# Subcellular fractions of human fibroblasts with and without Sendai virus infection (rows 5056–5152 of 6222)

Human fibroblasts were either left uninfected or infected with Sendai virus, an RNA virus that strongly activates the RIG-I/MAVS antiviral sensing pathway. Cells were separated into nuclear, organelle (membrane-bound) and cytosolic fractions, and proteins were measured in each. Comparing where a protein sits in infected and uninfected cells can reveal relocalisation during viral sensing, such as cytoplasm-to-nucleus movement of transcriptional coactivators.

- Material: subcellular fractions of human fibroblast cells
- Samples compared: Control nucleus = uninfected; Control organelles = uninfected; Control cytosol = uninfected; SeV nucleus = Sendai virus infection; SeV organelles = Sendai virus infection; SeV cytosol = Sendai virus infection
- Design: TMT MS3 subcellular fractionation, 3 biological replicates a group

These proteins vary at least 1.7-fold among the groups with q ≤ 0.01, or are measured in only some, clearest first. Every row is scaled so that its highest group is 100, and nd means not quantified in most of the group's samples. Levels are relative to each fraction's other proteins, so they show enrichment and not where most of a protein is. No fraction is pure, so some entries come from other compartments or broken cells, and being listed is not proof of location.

CNOT3 [O75175]: Control nucleus = 48, Control organelles = 100, Control cytosol = 42, SeV nucleus = 46, SeV organelles = 96, SeV cytosol = 41; NEDD1 [Q8NHV4]: Control nucleus = 47, Control organelles = 90, Control cytosol = 47, SeV nucleus = 50, SeV organelles = 100, SeV cytosol = 52; ANKHD1 [Q8IWZ3]: Control nucleus = 44, Control organelles = 77, Control cytosol = 100, SeV nucleus = 42, SeV organelles = 75, SeV cytosol = 93; TMEM65 [Q6PI78]: Control nucleus = 100, Control organelles = 86, Control cytosol = 24, SeV nucleus = 88, SeV organelles = 96, SeV cytosol = 29; NSUN6 [Q8TEA1]: Control nucleus = 37, Control organelles = 49, Control cytosol = 94, SeV nucleus = 38, SeV organelles = 57, SeV cytosol = 100; TGFBI [Q15582]: Control nucleus = 42, Control organelles = 73, Control cytosol = 34, SeV nucleus = 42, SeV organelles = 100, SeV cytosol = 46; CNPY3 [Q9BT09]: Control nucleus = 74, Control organelles = 100, Control cytosol = 39, SeV nucleus = 76, SeV organelles = 95, SeV cytosol = 45; TBCK [Q8TEA7]: Control nucleus = 41, Control organelles = 100, Control cytosol = 39, SeV nucleus = 43, SeV organelles = 97, SeV cytosol = 44; CD2AP [Q9Y5K6]: Control nucleus = 39, Control organelles = 44, Control cytosol = 99, SeV nucleus = 44, SeV organelles = 52, SeV cytosol = 100; GUF1 [Q8N442]: Control nucleus = 72, Control organelles = 100, Control cytosol = 27, SeV nucleus = 65, SeV organelles = 95, SeV cytosol = 27; HARS2 [P49590]: Control nucleus = 70, Control organelles = 100, Control cytosol = 28, SeV nucleus = 63, SeV organelles = 87, SeV cytosol = 32; TSSC4 [Q9Y5U2]: Control nucleus = 49, Control organelles = 32, Control cytosol = 89, SeV nucleus = 48, SeV organelles = 36, SeV cytosol = 100; ALKBH3 [Q96Q83]: Control nucleus = 38, Control organelles = 40, Control cytosol = 95, SeV nucleus = 37, SeV organelles = 44, SeV cytosol = 100; VAT1 [Q99536]: Control nucleus = 49, Control organelles = 83, Control cytosol = 100, SeV nucleus = 52, SeV organelles = 92, SeV cytosol = 92; EZR [P15311]: Control nucleus = 46, Control organelles = 99, Control cytosol = 97, SeV nucleus = 48, SeV organelles = 100, SeV cytosol = 99; THAP12 [O43422]: Control nucleus = 100, Control organelles = 37, Control cytosol = 40, SeV nucleus = 93, SeV organelles = 28, SeV cytosol = 38; MRPL20 [Q9BYC9]: Control nucleus = 92, Control organelles = 100, Control cytosol = 29, SeV nucleus = 92, SeV organelles = 98, SeV cytosol = 24; MIS18BP1 [Q6P0N0]: Control nucleus = 97, Control organelles = 37, Control cytosol = 45, SeV nucleus = 100, SeV organelles = 32, SeV cytosol = 43; ABCF3 [Q9NUQ8]: Control nucleus = 35, Control organelles = 60, Control cytosol = 92, SeV nucleus = 30, SeV organelles = 61, SeV cytosol = 100; EMC7 [Q9NPA0]: Control nucleus = 88, Control organelles = 100, Control cytosol = 23, SeV nucleus = 92, SeV organelles = 98, SeV cytosol = 25; TRAPPC9 [Q96Q05]: Control nucleus = 47, Control organelles = 100, Control cytosol = 81, SeV nucleus = 42, SeV organelles = 92, SeV cytosol = 83; PI4K2B [Q8TCG2]: Control nucleus = 34, Control organelles = 100, Control cytosol = 45, SeV nucleus = 39, SeV organelles = 94, SeV cytosol = 47; CLK1 [P49759]: Control nucleus = 91, Control organelles = 31, Control cytosol = 20, SeV nucleus = 100, SeV organelles = 27, SeV cytosol = 20; RAB1A [P62820]: Control nucleus = 43, Control organelles = 94, Control cytosol = 61, SeV nucleus = 44, SeV organelles = 100, SeV cytosol = 56.
BUD23 [O43709]: Control nucleus = 98, Control organelles = 41, Control cytosol = 59, SeV nucleus = 100, SeV organelles = 42, SeV cytosol = 64; ATPAF1 [Q5TC12]: Control nucleus = 73, Control organelles = 100, Control cytosol = 41, SeV nucleus = 67, SeV organelles = 82, SeV cytosol = 38; RACK1 [P63244]: Control nucleus = 49, Control organelles = 95, Control cytosol = 51, SeV nucleus = 49, SeV organelles = 100, SeV cytosol = 45; ACO2 [Q99798]: Control nucleus = 87, Control organelles = 100, Control cytosol = 44, SeV nucleus = 81, SeV organelles = 89, SeV cytosol = 41; SCAMP4 [Q969E2]: Control nucleus = 55, Control organelles = 94, Control cytosol = 38, SeV nucleus = 50, SeV organelles = 100, SeV cytosol = 40; ATL2 [Q8NHH9]: Control nucleus = 65, Control organelles = 96, Control cytosol = 36, SeV nucleus = 76, SeV organelles = 100, SeV cytosol = 36; TRIM11 [Q96F44]: Control nucleus = 100, Control organelles = 35, Control cytosol = 60, SeV nucleus = 100, SeV organelles = 30, SeV cytosol = 60; LRRC14 [Q15048]: Control nucleus = 60, Control organelles = 35, Control cytosol = 98, SeV nucleus = 55, SeV organelles = 39, SeV cytosol = 100; GNPTG [Q9UJJ9]: Control nucleus = 85, Control organelles = 100, Control cytosol = 42, SeV nucleus = 85, SeV organelles = 90, SeV cytosol = 35; TSHZ3 [Q63HK5]: Control nucleus = 91, Control organelles = 28, Control cytosol = 30, SeV nucleus = 100, SeV organelles = 25, SeV cytosol = 27; LRP2 [P98164]: Control nucleus = 98, Control organelles = 97, Control cytosol = 42, SeV nucleus = 100, SeV organelles = 88, SeV cytosol = 18; IARS2 [Q9NSE4]: Control nucleus = 89, Control organelles = 100, Control cytosol = 49, SeV nucleus = 85, SeV organelles = 92, SeV cytosol = 45; XPA [P23025]: Control nucleus = 78, Control organelles = 36, Control cytosol = 100, SeV nucleus = 82, SeV organelles = 37, SeV cytosol = 100; TPST2 [O60704]: Control nucleus = 48, Control organelles = 100, Control cytosol = 41, SeV nucleus = 50, SeV organelles = 92, SeV cytosol = 40; RAB1B [Q9H0U4]: Control nucleus = 42, Control organelles = 95, Control cytosol = 75, SeV nucleus = 41, SeV organelles = 100, SeV cytosol = 67; MAX [P61244]: Control nucleus = 100, Control organelles = 29, Control cytosol = 50, SeV nucleus = 99, SeV organelles = 34, SeV cytosol = 55; ASXL2 [Q76L83]: Control nucleus = 100, Control organelles = 38, Control cytosol = 39, SeV nucleus = 99, SeV organelles = 33, SeV cytosol = 31; HPS5 [Q9UPZ3]: Control nucleus = 32, Control organelles = 41, Control cytosol = 100, SeV nucleus = 33, SeV organelles = 51, SeV cytosol = 89; CALD1 [Q05682]: Control nucleus = 100, Control organelles = 50, Control cytosol = 49, SeV nucleus = 97, SeV organelles = 55, SeV cytosol = 43; MYADM [Q96S97]: Control nucleus = 49, Control organelles = 100, Control cytosol = 29, SeV nucleus = 52, SeV organelles = 81, SeV cytosol = 26; SULF1 [Q8IWU6]: Control nucleus = 54, Control organelles = 85, Control cytosol = 37, SeV nucleus = 61, SeV organelles = 100, SeV cytosol = 44; MAN2B2 [Q9Y2E5]: Control nucleus = 41, Control organelles = 97, Control cytosol = 54, SeV nucleus = 43, SeV organelles = 100, SeV cytosol = 53; CRIPT [Q9P021]: Control nucleus = 99, Control organelles = 40, Control cytosol = 46, SeV nucleus = 100, SeV organelles = 40, SeV cytosol = 39; RPA2 [P15927]: Control nucleus = 81, Control organelles = 32, Control cytosol = 92, SeV nucleus = 74, SeV organelles = 36, SeV cytosol = 100.
PARP9 [Q8IXQ6]: Control nucleus = 38, Control organelles = 71, Control cytosol = 46, SeV nucleus = 54, SeV organelles = 100, SeV cytosol = 59; NGLY1 [Q96IV0]: Control nucleus = 28, Control organelles = 47, Control cytosol = 92, SeV nucleus = 31, SeV organelles = 43, SeV cytosol = 100; MGMT [P16455]: Control nucleus = 88, Control organelles = 37, Control cytosol = 100, SeV nucleus = 95, SeV organelles = 39, SeV cytosol = 85; CTSL [P07711]: Control nucleus = 48, Control organelles = 100, Control cytosol = 41, SeV nucleus = 47, SeV organelles = 94, SeV cytosol = 44; SHMT2 [P34897]: Control nucleus = 99, Control organelles = 100, Control cytosol = 41, SeV nucleus = 85, SeV organelles = 97, SeV cytosol = 46; TRAPPC1 [Q9Y5R8]: Control nucleus = 33, Control organelles = 100, Control cytosol = 94, SeV nucleus = 32, SeV organelles = 89, SeV cytosol = 93; SZT2 [Q5T011]: Control nucleus = 38, Control organelles = 92, Control cytosol = 68, SeV nucleus = 38, SeV organelles = 100, SeV cytosol = 61; GPSM2 [P81274]: Control nucleus = 27, Control organelles = 49, Control cytosol = 100, SeV nucleus = 31, SeV organelles = 49, SeV cytosol = 99; RDX [P35241]: Control nucleus = 40, Control organelles = 86, Control cytosol = 91, SeV nucleus = 41, SeV organelles = 87, SeV cytosol = 100; PRKRA [O75569]: Control nucleus = 49, Control organelles = 95, Control cytosol = 49, SeV nucleus = 48, SeV organelles = 100, SeV cytosol = 39; PHC3 [Q8NDX5]: Control nucleus = 95, Control organelles = 54, Control cytosol = 31, SeV nucleus = 100, SeV organelles = 52, SeV cytosol = 32; PPIP5K1 [Q6PFW1]: Control nucleus = 38, Control organelles = 45, Control cytosol = 100, SeV nucleus = 41, SeV organelles = 44, SeV cytosol = 100; FKBP7 [Q9Y680]: Control nucleus = 100, Control organelles = 96, Control cytosol = 40, SeV nucleus = 99, SeV organelles = 83, SeV cytosol = 38; TRERF1 [Q96PN7]: Control nucleus = 92, Control organelles = 37, Control cytosol = 27, SeV nucleus = 100, SeV organelles = 33, SeV cytosol = 28; CHCHD4 [Q8N4Q1]: Control nucleus = 70, Control organelles = 100, Control cytosol = 35, SeV nucleus = 66, SeV organelles = 91, SeV cytosol = 33; KIF18B [Q86Y91]: Control nucleus = 100, Control organelles = 28, Control cytosol = 29, SeV nucleus = 91, SeV organelles = 25, SeV cytosol = 23; NCALD [P61601]: Control nucleus = 29, Control organelles = 25, Control cytosol = 89, SeV nucleus = 25, SeV organelles = 25, SeV cytosol = 100; CDK5RAP2 [Q96SN8]: Control nucleus = 51, Control organelles = 86, Control cytosol = 100, SeV nucleus = 48, SeV organelles = 95, SeV cytosol = 99; SMARCAL1 [Q9NZC9]: Control nucleus = 75, Control organelles = 38, Control cytosol = 41, SeV nucleus = 100, SeV organelles = 31, SeV cytosol = 38; STX2 [P32856]: Control nucleus = 59, Control organelles = 100, Control cytosol = 41, SeV nucleus = 54, SeV organelles = 97, SeV cytosol = 40; FAM177A1 [Q8N128]: Control nucleus = 53, Control organelles = 93, Control cytosol = 48, SeV nucleus = 60, SeV organelles = 100, SeV cytosol = 45; ATM [Q13315]: Control nucleus = 100, Control organelles = 33, Control cytosol = 35, SeV nucleus = 88, SeV organelles = 32, SeV cytosol = 34; NPEPL1 [Q8NDH3]: Control nucleus = 82, Control organelles = 43, Control cytosol = 100, SeV nucleus = 79, SeV organelles = 36, SeV cytosol = 96; POLR2D [O15514]: Control nucleus = 100, Control organelles = 37, Control cytosol = 65, SeV nucleus = 94, SeV organelles = 36, SeV cytosol = 74.
ZNF346 [Q9UL40]: Control nucleus = 100, Control organelles = 29, Control cytosol = 45, SeV nucleus = 88, SeV organelles = 27, SeV cytosol = 41; UBAC2 [Q8NBM4]: Control nucleus = 69, Control organelles = 100, Control cytosol = 18, SeV nucleus = 70, SeV organelles = 95, SeV cytosol = 23; IFT56 [A0AVF1]: Control nucleus = 41, Control organelles = 79, Control cytosol = 100, SeV nucleus = 40, SeV organelles = 80, SeV cytosol = 95; EIF4G1 [Q04637]: Control nucleus = 43, Control organelles = 100, Control cytosol = 63, SeV nucleus = 43, SeV organelles = 90, SeV cytosol = 70; SKIC2 [Q15477]: Control nucleus = 40, Control organelles = 100, Control cytosol = 43, SeV nucleus = 37, SeV organelles = 87, SeV cytosol = 44; ADAMTS2 [O95450]: Control nucleus = 43, Control organelles = 100, Control cytosol = 32, SeV nucleus = 40, SeV organelles = 81, SeV cytosol = 36; SUMF2 [Q8NBJ7]: Control nucleus = 77, Control organelles = 99, Control cytosol = 44, SeV nucleus = 77, SeV organelles = 100, SeV cytosol = 47; DCAKD [Q8WVC6]: Control nucleus = 77, Control organelles = 92, Control cytosol = 24, SeV nucleus = 79, SeV organelles = 100, SeV cytosol = 22; BECN1 [Q14457]: Control nucleus = 38, Control organelles = 74, Control cytosol = 100, SeV nucleus = 41, SeV organelles = 77, SeV cytosol = 93; TRAPPC3 [O43617]: Control nucleus = 27, Control organelles = 71, Control cytosol = 100, SeV nucleus = 30, SeV organelles = 74, SeV cytosol = 95; S100A10 [P60903]: Control nucleus = 56, Control organelles = 100, Control cytosol = 27, SeV nucleus = 55, SeV organelles = 84, SeV cytosol = 27; SEMA5A [Q13591]: Control nucleus = 94, Control organelles = 96, Control cytosol = 34, SeV nucleus = 81, SeV organelles = 100, SeV cytosol = 34; GARRE1 [O15063]: Control nucleus = 35, Control organelles = 42, Control cytosol = 100, SeV nucleus = 34, SeV organelles = 44, SeV cytosol = 91; STK17A [Q9UEE5]: Control nucleus = 38, Control organelles = 40, Control cytosol = 100, SeV nucleus = 35, SeV organelles = 40, SeV cytosol = 84; EIF3D [O15371]: Control nucleus = 48, Control organelles = 100, Control cytosol = 97, SeV nucleus = 44, SeV organelles = 92, SeV cytosol = 99; IGF2BP2 [Q9Y6M1]: Control nucleus = 50, Control organelles = 100, Control cytosol = 42, SeV nucleus = 49, SeV organelles = 91, SeV cytosol = 45; KDM1B [Q8NB78]: Control nucleus = 87, Control organelles = 35, Control cytosol = 25, SeV nucleus = 100, SeV organelles = 39, SeV cytosol = 26; SDCCAG8 [Q86SQ7]: Control nucleus = 34, Control organelles = 41, Control cytosol = 95, SeV nucleus = 39, SeV organelles = 39, SeV cytosol = 100; ENPP2 [Q13822]: Control nucleus = 41, Control organelles = 76, Control cytosol = 43, SeV nucleus = 47, SeV organelles = 100, SeV cytosol = 52; PDCD10 [Q9BUL8]: Control nucleus = 49, Control organelles = 64, Control cytosol = 100, SeV nucleus = 48, SeV organelles = 74, SeV cytosol = 88; KMT2B [Q9UMN6]: Control nucleus = 95, Control organelles = 33, Control cytosol = 27, SeV nucleus = 100, SeV organelles = 35, SeV cytosol = 26; TYK2 [P29597]: Control nucleus = 49, Control organelles = 100, Control cytosol = 30, SeV nucleus = 34, SeV organelles = 83, SeV cytosol = 33; RAB4B [P61018]: Control nucleus = 37, Control organelles = 96, Control cytosol = 56, SeV nucleus = 37, SeV organelles = 100, SeV cytosol = 54; ZNF830 [Q96NB3]: Control nucleus = 86, Control organelles = 28, Control cytosol = 37, SeV nucleus = 100, SeV organelles = 25, SeV cytosol = 36.
SLC35E1 [Q96K37]: Control nucleus = 53, Control organelles = 83, Control cytosol = 29, SeV nucleus = 50, SeV organelles = 100, SeV cytosol = 30.